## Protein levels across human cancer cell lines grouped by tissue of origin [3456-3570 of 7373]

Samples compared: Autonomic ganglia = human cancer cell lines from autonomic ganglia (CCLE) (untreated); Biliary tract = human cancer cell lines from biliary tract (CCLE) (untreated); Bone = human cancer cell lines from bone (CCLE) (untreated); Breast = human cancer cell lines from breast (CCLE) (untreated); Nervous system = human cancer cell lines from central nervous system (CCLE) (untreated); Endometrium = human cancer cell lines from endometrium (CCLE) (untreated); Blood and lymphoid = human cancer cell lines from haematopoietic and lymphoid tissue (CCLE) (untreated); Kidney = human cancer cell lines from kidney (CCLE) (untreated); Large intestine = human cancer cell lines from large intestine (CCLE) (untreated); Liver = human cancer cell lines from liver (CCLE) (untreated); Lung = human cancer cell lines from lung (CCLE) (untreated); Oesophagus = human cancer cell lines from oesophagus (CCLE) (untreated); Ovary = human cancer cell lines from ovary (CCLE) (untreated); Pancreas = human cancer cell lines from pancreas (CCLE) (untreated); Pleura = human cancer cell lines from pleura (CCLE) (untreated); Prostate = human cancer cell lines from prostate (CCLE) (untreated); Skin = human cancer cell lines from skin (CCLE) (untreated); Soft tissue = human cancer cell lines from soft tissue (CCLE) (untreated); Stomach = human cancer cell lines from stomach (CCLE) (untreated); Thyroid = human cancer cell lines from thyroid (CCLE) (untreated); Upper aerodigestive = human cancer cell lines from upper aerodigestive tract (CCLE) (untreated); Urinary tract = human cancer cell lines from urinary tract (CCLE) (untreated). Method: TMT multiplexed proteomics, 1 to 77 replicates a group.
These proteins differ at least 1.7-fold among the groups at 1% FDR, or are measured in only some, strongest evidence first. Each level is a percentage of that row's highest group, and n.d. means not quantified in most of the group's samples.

symbol	protein	Autonomic ganglia	Biliary tract	Bone	Breast	Nervous system	Endometrium	Blood and lymphoid	Kidney	Large intestine	Liver	Lung	Oesophagus	Ovary	Pancreas	Pleura	Prostate	Skin	Soft tissue	Stomach	Thyroid	Upper aerodigestive	Urinary tract
CASP8	Caspase-8	45	58	33	52	41	40	81	100	63	67	54	40	50	69	74	38	66	45	62	62	37	49
ST3GAL1	CMP-N-acetylneuraminate-beta-galactosamide-alpha-2,3-sialyltransferase 1	35	n.d.	25	36	23	9	21	19	14	16	17	32	16	19	27	70	22	8	12	100	21	16
RAB2A	Ras-related protein Rab-2A	n.d.	61	43	44	44	42	26	51	37	41	40	32	43	42	44	31	35	32	42	100	51	41
UBA7	Ubiquitin-like modifier-activating enzyme 7	43	52	25	52	64	24	86	75	36	40	38	25	34	50	78	38	56	37	30	100	49	59
GNG7	Guanine nucleotide-binding protein G(I)/G(S)/G(O) subunit gamma-7	12	47	16	n.d.	43	72	89	29	31	27	n.d.	35	n.d.	41	25	n.d.	100	41	40	24	n.d.	34
COG5	Conserved oligomeric Golgi complex subunit 5	33	100	41	54	49	41	40	73	58	48	47	44	43	48	63	44	51	46	64	74	51	42
TMEM38B	Trimeric intracellular cation channel type B	58	68	51	62	100	56	34	49	48	78	63	66	51	49	66	44	60	38	58	42	68	56
VHL	von Hippel-Lindau disease tumor suppressor	42	n.d.	46	60	44	58	100	39	55	n.d.	55	32	60	54	73	57	53	59	81	64	38	63
ARHGAP1	Rho GTPase-activating protein 1	66	67	35	67	61	37	53	100	61	47	46	43	51	52	63	39	49	46	52	75	53	65
NBEA	Neurobeachin	22	100	24	41	26	33	36	48	51	32	33	26	34	45	51	46	30	31	52	29	34	24
ZNHIT2	Zinc finger HIT domain-containing protein 2	100	19	46	42	29	38	64	43	42	40	42	47	40	39	45	46	48	30	36	48	37	35
TBL1XR1	F-box-like/WD repeat-containing protein TBL1XR1	67	81	81	70	53	75	78	81	59	43	61	100	69	64	26	73	57	51	58	45	83	68
SMG7	Nonsense-mediated mRNA decay factor SMG7	71	55	65	72	55	57	100	69	72	67	68	70	65	67	53	72	68	69	70	60	66	67
AASDHPPT	L-aminoadipate-semialdehyde dehydrogenase-phosphopantetheinyl transferase	36	47	77	55	42	70	100	68	60	57	69	51	49	52	80	46	69	81	54	80	37	45
FYCO1	FYVE and coiled-coil domain-containing protein 1	44	46	61	66	76	76	36	52	55	64	57	48	60	57	100	80	64	56	63	82	52	71
PACSIN2	Protein kinase C and casein kinase substrate in neurons protein 2	28	55	43	50	48	61	52	91	57	61	47	45	48	62	64	68	100	50	55	56	43	49
COPG1	Coatomer subunit gamma-1	26	47	33	60	55	37	48	93	58	56	53	44	52	50	80	56	54	64	52	100	37	38
EDC3	Enhancer of mRNA-decapping protein 3	78	43	75	57	51	65	100	53	67	65	58	62	55	48	38	58	60	61	54	42	44	58
SNX15	Sorting nexin-15	66	35	57	62	57	49	100	55	62	67	66	54	62	65	60	60	51	46	58	49	57	69
TGFBR2	TGF-beta receptor type-2	20	24	26	24	44	28	22	30	36	36	30	33	32	100	n.d.	13	31	40	51	74	41	26
TBCEL	Tubulin-specific chaperone cofactor E-like protein	55	29	53	52	52	54	96	48	49	52	57	37	54	42	80	100	76	67	28	69	36	56
STAT5B	Signal transducer and activator of transcription 5B	45	72	31	53	46	48	100	53	58	56	45	40	44	54	79	40	59	58	39	47	47	40
MACF1	Microtubule-actin cross-linking factor 1, isoforms 1/2/3/4/5	31	100	31	40	61	39	40	80	36	45	49	35	39	45	86	32	43	54	46	79	49	44
HEMK2	Methyltransferase HEMK2	90	39	70	55	57	44	91	70	57	40	53	35	50	53	61	71	62	59	58	100	30	48
SIRT2	NAD-dependent protein deacetylase sirtuin-2	55	39	41	57	62	42	81	67	44	43	48	34	51	58	55	100	61	60	50	65	37	45
FECH	Ferrochelatase, mitochondrial	61	80	58	54	48	58	42	59	34	49	66	53	43	32	61	100	53	58	35	45	39	39
YEATS2	YEATS domain-containing protein 2	63	33	100	43	53	68	41	32	41	44	47	57	48	45	39	70	45	50	36	41	57	60
ABI1	Abl interactor 1	52	46	65	73	44	64	100	73	71	54	53	72	65	68	46	55	55	45	65	48	72	65
BRD7	Bromodomain-containing protein 7	73	50	98	54	48	76	100	49	68	62	66	93	69	59	39	63	51	62	61	35	67	75
CHAF1B	Chromatin assembly factor 1 subunit B	67	60	100	58	56	92	70	42	54	71	59	91	64	52	30	69	64	73	44	44	67	89
LRCH4	Leucine-rich repeat and calponin homology domain-containing protein 4	59	69	51	60	59	50	100	45	60	51	61	60	58	84	55	63	72	40	58	47	60	62
RLBP1	Retinaldehyde-binding protein 1	27	n.d.	30	n.d.	n.d.	n.d.	n.d.	25	n.d.	n.d.	n.d.	n.d.	n.d.	n.d.	23	n.d.	100	22	n.d.	n.d.	n.d.	n.d.
PFKFB2	6-phosphofructo-2-kinase/fructose-2,6-bisphosphatase 2	30	96	47	63	49	56	34	50	80	50	56	66	44	70	55	100	65	28	100	61	74	55
CAMK1D	Calcium/calmodulin-dependent protein kinase type 1D	44	70	82	77	47	49	100	74	57	52	62	42	60	43	71	81	32	45	38	63	29	36
SQSTM1	Sequestosome-1	43	20	16	31	40	26	22	40	34	33	30	41	41	49	100	26	32	18	30	24	30	28
ILRUN	Protein ILRUN	63	n.d.	55	70	44	55	100	57	50	49	52	63	52	47	51	86	59	46	63	28	54	75
NADSYN1	Glutamine-dependent NAD(+) synthetase	18	100	22	36	34	28	52	42	48	33	35	39	32	35	75	26	35	41	38	25	40	28
SERPINF1	Pigment epithelium-derived factor	89	n.d.	32	n.d.	30	34	30	14	30	83	24	32	24	30	24	15	33	100	35	n.d.	n.d.	25
DPY19L4	Probable C-mannosyltransferase DPY19L4	n.d.	80	89	66	100	65	35	72	55	70	59	55	79	69	67	n.d.	61	52	68	n.d.	62	93
MTARC2	Mitochondrial amidoxime reducing component 2	n.d.	76	42	60	39	99	25	65	54	95	66	71	61	93	59	100	31	53	79	74	96	34
RBM26	RNA-binding protein 26	97	45	100	50	51	67	90	43	60	59	64	77	68	61	49	59	59	67	65	43	79	68
SENP3	Sentrin-specific protease 3	36	100	47	54	62	65	44	52	51	64	58	57	58	51	78	45	60	60	57	76	69	52
ALKBH1	Nucleic acid dioxygenase ALKBH1	66	100	59	45	34	52	45	31	37	45	46	51	48	42	40	58	44	47	42	44	59	36
DNAJC5	DnaJ homolog subfamily C member 5	43	55	40	70	81	56	30	60	53	63	56	57	65	75	97	62	61	47	68	100	71	63
PARP2	Poly [ADP-ribose] polymerase 2	57	68	100	53	56	67	52	34	49	69	60	62	59	53	52	57	45	66	53	87	82	67
CEP152	Centrosomal protein of 152 kDa	54	55	100	62	75	60	92	59	56	64	70	89	69	60	45	53	67	56	50	80	74	79
CHORDC1	Cysteine and histidine-rich domain-containing protein 1	53	28	87	57	40	65	100	62	62	57	67	57	82	44	73	78	67	50	65	55	32	48
CLSTN1	Calsyntenin-1	31	56	58	58	87	76	36	49	50	54	53	62	57	68	55	100	51	65	56	67	75	66
ELOC	Elongin-C	75	76	78	69	56	63	100	71	59	47	70	57	65	57	60	69	74	68	59	56	58	66
RCCD1	RCC1 domain-containing protein 1	58	49	44	50	31	49	100	55	49	48	57	43	49	44	37	34	47	57	46	51	31	44
ZBED3	Zinc finger BED domain-containing protein 3	24	21	62	37	31	81	100	n.d.	75	n.d.	42	25	43	31	17	52	n.d.	22	40	24	32	n.d.
FGD4	FYVE, RhoGEF and PH domain containing 4	30	80	44	63	30	90	40	74	73	77	56	77	80	80	42	100	79	39	88	44	76	40
HNRNPA1	Heterogeneous nuclear ribonucleoprotein A1	79	39	96	58	49	83	100	49	57	66	65	72	66	58	45	76	52	70	50	38	82	80
ACSS1	Acetyl-coenzyme A synthetase 2-like, mitochondrial	38	52	28	32	28	29	68	52	59	45	31	39	31	54	51	27	100	63	80	88	58	27
VAT1L	Synaptic vesicle membrane protein VAT-1 homolog-like	74	n.d.	16	9	19	11	15	11	11	14	12	10	10	10	100	6	10	7	14	46	10	14
SLC35A1	CMP-sialic acid transporter	48	61	76	82	74	87	33	63	77	65	73	53	78	90	62	59	54	66	80	100	60	51
UFSP2	Ufm1-specific protease 2	67	67	58	62	75	57	35	58	55	61	60	65	64	60	46	51	61	69	64	77	100	58
ZNRD2	Protein ZNRD2	100	23	48	71	49	48	91	66	53	60	60	71	78	54	61	68	58	30	59	62	73	52
CNTRL	Centriolin	54	26	72	39	42	49	100	42	47	47	37	72	40	46	27	37	43	43	47	50	55	43
POMGNT1	Protein O-linked-mannose beta-1,2-N-acetylglucosaminyltransferase 1	n.d.	72	58	68	100	56	38	69	52	56	61	60	63	69	35	68	71	55	58	76	70	72
CD82	CD82 antigen	n.d.	25	22	51	51	18	31	54	31	24	22	36	23	43	n.d.	20	26	36	37	50	100	28
E2F3	Transcription factor E2F3	90	59	69	41	30	48	69	33	41	39	43	41	49	42	26	48	50	37	54	23	37	100
TYMS	Thymidylate synthase	72	31	100	49	44	65	80	47	39	51	52	39	41	31	33	53	55	80	37	41	39	66
DNAJB12	DnaJ homolog subfamily B member 12	60	74	63	63	71	70	40	72	57	78	61	81	66	89	62	49	54	55	68	50	95	100
ARPC3	Actin-related protein 2/3 complex subunit 3	47	81	43	70	75	62	100	94	80	69	61	67	74	65	78	47	77	70	74	90	58	71
ALKBH4	Alpha-ketoglutarate-dependent dioxygenase alkB homolog 4	73	n.d.	76	59	53	63	100	59	63	61	65	53	48	56	43	80	68	61	59	53	57	64
CUSTOS	Protein CUSTOS	100	23	67	36	37	58	65	41	53	51	46	62	52	59	50	61	42	50	53	26	67	56
ICA1	Islet cell autoantigen 1	n.d.	n.d.	n.d.	34	n.d.	n.d.	n.d.	19	41	n.d.	35	23	n.d.	30	n.d.	100	27	22	47	n.d.	11	25
HGSNAT	Heparan-alpha-glucosaminide N-acetyltransferase	n.d.	59	51	35	52	35	21	45	38	36	46	31	46	54	57	45	46	51	26	100	29	35
PPP2R2A	Serine/threonine-protein phosphatase 2A 55 kDa regulatory subunit B alpha isoform	83	34	74	57	49	47	100	59	66	47	59	67	59	45	72	53	65	62	65	54	44	58
WDR33	pre-mRNA 3' end processing protein WDR33	74	63	100	64	51	93	77	51	62	76	72	88	67	80	46	68	63	83	54	40	81	66
CARM1	Histone-arginine methyltransferase CARM1	42	47	40	55	45	49	63	62	62	49	45	42	51	39	100	31	49	72	53	67	39	38
AATF	Protein AATF	45	80	76	49	43	86	54	50	59	82	69	93	78	63	100	58	65	77	69	49	92	65
DCAF5	DDB1- and CUL4-associated factor 5	100	59	44	47	34	49	49	33	38	33	41	38	48	53	50	52	27	71	37	24	78	40
HFE	Hereditary hemochromatosis protein	n.d.	n.d.	n.d.	47	n.d.	n.d.	n.d.	n.d.	35	31	n.d.	56	47	100	n.d.	25	45	n.d.	n.d.	37	65	39
NARS1	Asparagine--tRNA ligase, cytoplasmic	72	82	56	65	64	59	80	100	77	77	66	44	54	48	94	64	85	62	69	96	35	64
HNRNPL	Heterogeneous nuclear ribonucleoprotein L	78	68	100	61	48	84	92	49	56	64	64	74	69	70	38	60	53	56	52	42	70	77
ARHGAP17	Rho GTPase-activating protein 17	58	48	98	59	63	45	96	76	54	59	59	37	46	49	100	48	64	75	60	75	39	38
PHF23	PHD finger protein 23	n.d.	33	88	61	51	91	92	44	65	64	66	70	55	58	36	74	63	100	63	19	64	64
COX7B	Cytochrome c oxidase subunit 7B, mitochondrial	30	100	45	52	58	70	34	42	54	54	54	57	61	63	52	64	54	41	50	31	60	52
COL2A1	Collagen alpha-1(II) chain	26	100	34	14	42	17	12	13	10	21	12	12	14	10	31	28	13	12	10	44	13	19
ARPC4	Actin-related protein 2/3 complex subunit 4	56	99	34	72	70	48	81	90	76	61	58	56	64	65	100	44	76	70	70	82	59	58
CTDSPL2	CTD small phosphatase-like protein 2	79	68	89	54	57	72	68	47	55	59	65	100	75	63	28	55	46	68	50	55	77	76
PWWP2B	PWWP domain-containing protein 2B	100	n.d.	45	34	18	34	31	17	32	28	31	39	24	37	24	30	21	23	36	22	23	34
RAN	GTP-binding nuclear protein Ran	100	35	83	63	55	72	84	67	68	63	66	60	68	56	85	82	65	73	63	59	51	48
PTPN18	Tyrosine-protein phosphatase non-receptor type 18	15	9	25	24	15	21	100	n.d.	40	18	19	20	21	18	23	21	n.d.	10	16	16	15	29
PPT2	Lysosomal thioesterase PPT2	48	66	100	38	44	60	35	30	37	47	45	43	61	46	37	25	74	68	41	39	41	43
LIN54	Protein lin-54 homolog	87	43	95	76	57	75	100	50	71	67	64	77	72	65	49	77	62	80	68	35	62	78
HDDC3	Guanosine-3',5'-bis(diphosphate) 3'-pyrophosphohydrolase MESH1	90	62	41	59	39	43	100	66	72	71	65	56	52	63	95	65	60	31	60	68	33	46
KDM4B	Lysine-specific demethylase 4B	n.d.	100	44	56	54	58	77	45	55	52	47	45	49	42	41	57	53	51	53	38	42	42
SUGCT	Succinyl-CoA:glutarate CoA-transferase	35	100	54	n.d.	20	45	11	n.d.	11	33	23	19	22	14	34	15	n.d.	19	18	29	15	n.d.
DBT	Lipoamide acyltransferase component of branched-chain alpha-keto acid dehydrogenase complex, mitochondrial	81	57	76	71	56	100	45	43	60	67	64	72	73	69	44	99	53	59	57	38	91	62
LIN7A	Protein lin-7 homolog A	56	55	100	44	53	63	31	56	47	60	43	47	47	41	29	97	36	44	38	37	42	48
EFR3A	Protein EFR3 homolog A	31	54	37	57	58	45	46	74	38	59	48	65	62	58	73	38	44	43	41	84	100	47
DLGAP5	Disks large-associated protein 5	63	27	82	72	63	69	100	39	61	58	75	80	60	59	57	67	59	78	51	59	48	75
IMPA2	Inositol monophosphatase 2	23	39	21	54	25	40	40	100	40	43	36	39	53	29	17	29	28	28	41	18	17	26
PLCB3	1-phosphatidylinositol 4,5-bisphosphate phosphodiesterase beta-3	61	47	50	60	58	57	40	56	70	44	48	60	59	64	72	51	48	75	85	100	61	64
GPI	Glucose-6-phosphate isomerase	48	62	35	78	63	54	79	91	73	60	62	54	59	50	66	78	87	66	100	77	40	42
FKRP	Ribitol 5-phosphate transferase FKRP	55	60	40	53	100	49	37	56	46	78	57	57	72	64	33	68	51	71	48	57	70	68
HNRNPC	Heterogeneous nuclear ribonucleoproteins C1/C2	87	58	100	59	46	93	70	44	54	57	67	80	67	70	49	78	48	62	55	38	81	81
SYNJ2	Synaptojanin-2	27	29	29	37	58	21	34	46	41	59	34	29	34	39	47	31	31	42	40	100	29	46
BRAP	BRCA1-associated protein	92	47	53	55	52	60	100	54	62	48	54	51	47	53	82	68	64	56	49	47	46	60
FRAS1	Extracellular matrix organizing protein FRAS1	53	87	20	33	23	92	12	21	36	87	28	71	39	39	42	100	14	18	28	60	47	24
ATG9A	Autophagy-related protein 9A	66	75	61	65	100	55	40	52	56	72	60	52	49	58	37	47	60	79	58	41	60	45
IGFBP5	Insulin-like growth factor-binding protein 5	n.d.	n.d.	n.d.	100	n.d.	25	28	31	31	27	32	41	42	26	44	28	34	47	24	n.d.	44	41
TAB1	TGF-beta-activated kinase 1 and MAP3K7-binding protein 1	57	36	82	69	68	64	100	77	60	63	62	61	51	55	54	60	66	75	56	68	49	75
NOMO1	BOS complex subunit NOMO1	100	n.d.	59	43	81	31	22	32	41	45	47	23	47	36	90	58	53	52	22	66	46	49
SUPT6H	Transcription elongation factor SPT6	40	74	85	68	72	100	61	54	64	78	71	95	70	69	56	65	60	86	69	61	77	72
PACSIN1	Protein kinase C and casein kinase substrate in neurons protein 1	n.d.	6	7	n.d.	n.d.	7	n.d.	n.d.	6	7	9	11	n.d.	13	6	100	n.d.	8	7	6	5	8
DPP7	Dipeptidyl peptidase 2	19	38	52	32	39	23	26	28	33	17	28	25	22	32	37	100	41	11	37	32	24	20
CCDC47	PAT complex subunit CCDC47	79	84	94	81	98	100	50	74	67	93	82	76	77	82	88	69	74	81	83	80	92	85
ATXN1	Ataxin-1	100	63	50	61	75	46	26	55	43	46	51	58	44	51	33	54	54	29	70	80	46	69
CST3	Cystatin-C	96	60	40	31	66	56	24	42	62	47	50	39	44	70	53	100	52	23	64	58	90	70
UBE2A	Ubiquitin-conjugating enzyme E2 A	63	52	55	65	58	64	100	61	67	57	62	60	67	56	42	62	57	59	58	42	45	61
TRERF1	Transcriptional-regulating factor 1	55	n.d.	81	60	48	48	93	35	56	51	69	66	58	95	44	63	35	61	62	87	100	99